Phosphorylation sites in human WTC11 induced pluripotent stem cells after brief compression or hypertonic shock

Human WTC11 induced pluripotent stem cells kept in pluripotency medium were left untreated, flattened for 5 minutes under a pre-warmed polystyrene block, or exposed to hypertonic shock for 5 minutes. Both stresses shrink or deform the nucleus and are proposed to prime chromatin for exit from pluripotency. Phosphopeptides were enriched from whole-cell digests with titanium dioxide, so the values describe individual phosphosites, not whole proteins.

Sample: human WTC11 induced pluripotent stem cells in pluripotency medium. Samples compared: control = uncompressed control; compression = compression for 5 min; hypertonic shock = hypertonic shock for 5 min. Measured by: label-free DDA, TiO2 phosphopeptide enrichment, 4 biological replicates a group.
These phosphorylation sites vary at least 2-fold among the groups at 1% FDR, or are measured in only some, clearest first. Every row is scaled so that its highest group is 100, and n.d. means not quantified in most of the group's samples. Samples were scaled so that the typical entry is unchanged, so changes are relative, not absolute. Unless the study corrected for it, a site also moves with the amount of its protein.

• HNRNPC S138 [P07910]; control = 2, compression = n.d., hypertonic shock = 100
• RBM14 S280 [Q96PK6]; control = n.d., compression = 7, hypertonic shock = 100
• PCM1 S93 [Q15154]; control = 9, compression = 8, hypertonic shock = 100
• STIM2 S661 [Q9P246]; control = 8, compression = 10, hypertonic shock = 100
• CEP131 S47 [Q9UPN4]; control = n.d., compression = 9, hypertonic shock = 100
• SUPT6H T1539 [Q7KZ85]; control = 91, compression = 100, hypertonic shock = 6
• PNN S66 [Q9H307]; control = 13, compression = 17, hypertonic shock = 100
• PLEKHA5 S382 [Q9HAU0]; control = 100, compression = 85, hypertonic shock = 13
• SAFB S604 [Q15424]; control = 62, compression = 100, hypertonic shock = 12
• TOP2A S1374 [P11388]; control = 14, compression = 11, hypertonic shock = 100
• MTDH S298 [Q86UE4]; control = 13, compression = 10, hypertonic shock = 100
• GIGYF1 S157 [O75420]; control = 11, compression = 10, hypertonic shock = 100
• EPN1 T460 [Q9Y6I3]; control = 12, compression = 14, hypertonic shock = 100
• HSPB1 S82 [P04792]; control = 12, compression = 14, hypertonic shock = 100
• NELFE S115 [P18615]; control = 12, compression = 13, hypertonic shock = 100
• MED24 S862 [O75448]; control = 14, compression = 12, hypertonic shock = 100
• ACACA S80 [Q13085]; control = 10, compression = 14, hypertonic shock = 100
• WNK1 S2372 [Q9H4A3]; control = 21, compression = 19, hypertonic shock = 100
• AKAP13 T2467 [Q12802]; control = 10, compression = n.d., hypertonic shock = 100
• EIF3A S1188 [Q14152]; control = 92, compression = 100, hypertonic shock = 13
• INCENP S828 and/or S831 [Q9NQS7]; control = n.d., compression = 11, hypertonic shock = 100
• TSC22D2 S46 [O75157]; control = n.d., compression = 13, hypertonic shock = 100
• RPTOR S722 [Q8N122]; control = 18, compression = 18, hypertonic shock = 100
• USP6NL S680 [Q92738]; control = 100, compression = 93, hypertonic shock = 18
• DCP1B S275 [Q8IZD4]; control = 21, compression = 18, hypertonic shock = 100
• BET1 S50 [O15155]; control = 15, compression = 18, hypertonic shock = 100
• MYBBP1A S1310 [Q9BQG0]; control = 37, compression = 16, hypertonic shock = 100
• TRIM56 T442 [Q9BRZ2]; control = 100, compression = 95, hypertonic shock = 17
• ARHGAP1 S51 [Q07960]; control = 26, compression = 23, hypertonic shock = 100
• SNRNP70 S320 [P08621]; control = 100, compression = 75, hypertonic shock = 17
• TPD52L2 S21 [O43399]; control = 23, compression = 25, hypertonic shock = 100
• TNKS1BP1 S429 [Q9C0C2]; control = 22, compression = 24, hypertonic shock = 100
• MYO9B T1271 [Q13459]; control = 15, compression = 43, hypertonic shock = 100
• SEMA4B S830 [Q9NPR2]; control = 100, compression = 82, hypertonic shock = 21
• SLC4A7 S233 [Q9Y6M7]; control = 34, compression = 19, hypertonic shock = 100
• PLEC S4389 [Q15149]; control = 23, compression = 27, hypertonic shock = 100
• SNX2 S119 [O60749]; control = 21, compression = 24, hypertonic shock = 100
• SH2D4A S315 [Q9H788]; control = 20, compression = 21, hypertonic shock = 100
• CDC42EP3 S89 [Q9UKI2]; control = 21, compression = 30, hypertonic shock = 100
• SAP30BP S52 [Q9UHR5]; control = 91, compression = 100, hypertonic shock = 21
• KRT18 S18 [P05783]; control = 20, compression = 25, hypertonic shock = 100
• RIC1 S1017 [Q4ADV7]; control = n.d., compression = 20, hypertonic shock = 100
• ESYT2 S755 [A0FGR8]; control = 87, compression = 18, hypertonic shock = 100
• SON T959 [P18583]; control = 21, compression = 22, hypertonic shock = 100
• RIOK2 S412 [Q9BVS4]; control = 100, compression = 78, hypertonic shock = 24
• AFDN S1696 [P55196]; control = 20, compression = 31, hypertonic shock = 100
• CHD7 S2395 [Q9P2D1]; control = 100, compression = 84, hypertonic shock = 27
• MAP4K5 S335 [Q9Y4K4]; control = 97, compression = 100, hypertonic shock = 28
• TOMM22 S15 [Q9NS69]; control = 35, compression = 29, hypertonic shock = 100
• ACSS2 S30 [Q9NR19]; control = 91, compression = 100, hypertonic shock = 25
• NELFA S233 [Q9H3P2]; control = 21, compression = 28, hypertonic shock = 100
• CTNND1 S268 [O60716]; control = 98, compression = 100, hypertonic shock = 28
• UPF3B T169 [Q9BZI7]; control = 100, compression = 82, hypertonic shock = 26
• RRP1B S458 [Q14684]; control = 26, compression = 29, hypertonic shock = 100
• LUZP1 S659 [Q86V48]; control = 25, compression = 34, hypertonic shock = 100
• SSRP1 S659 [Q08945]; control = 100, compression = 89, hypertonic shock = 30
• SEC16A S2083 [O15027]; control = 32, compression = 31, hypertonic shock = 100
• CD2AP S458 [Q9Y5K6]; control = 98, compression = 100, hypertonic shock = 31
• TGS1 S89 [Q96RS0]; control = 90, compression = 100, hypertonic shock = 27
• MAP1S S729 and/or S731 [Q66K74]; control = 24, compression = 100, hypertonic shock = 42
• ADGRG2 S1010 [Q8IZP9]; control = 31, compression = 48, hypertonic shock = 100
• MAF1 S75 [Q9H063]; control = 100, compression = 90, hypertonic shock = 30
• SRRM2 T2599 [Q9UQ35]; control = 100, compression = 100, hypertonic shock = 26
• SF3B1 S129 [O75533]; control = 100, compression = 97, hypertonic shock = 26
• USP9X S1600 [Q93008]; control = 84, compression = 100, hypertonic shock = 31
• POLA2 T130 [Q14181]; control = 100, compression = 89, hypertonic shock = 31
• CAMSAP2 S464 [Q08AD1]; control = 34, compression = 32, hypertonic shock = 100
• ARVCF S203 [O00192]; control = 88, compression = 100, hypertonic shock = 33
• SYNRG S752 [Q9UMZ2]; control = 40, compression = 35, hypertonic shock = 100
• UPF1 S1127 [Q92900]; control = 100, compression = 94, hypertonic shock = 39
• REEP4 S152 [Q9H6H4]; control = 35, compression = 38, hypertonic shock = 100
• AKT1S1 T246 [Q96B36]; control = 100, compression = 89, hypertonic shock = 40

Most sites that stand out peak after hypertonic shock, among them HSPB1 S82, a classic target of the p38–MK2 stress pathway, and a site on WNK1, a kinase that senses cell volume and osmotic stress. A smaller set, including sites on SUPT6H, SAFB, EIF3A, SNRNP70, CHD7 and SRRM2, is lower after hypertonic shock than in either untreated or compressed cells, while compressed and untreated cells look alike for most of these sites. Within such a short treatment, total protein levels are unlikely to change much, but the site values were not corrected for protein abundance. All replicates come from a single cell line derived from one donor, so they are repeat cultures rather than independent individuals.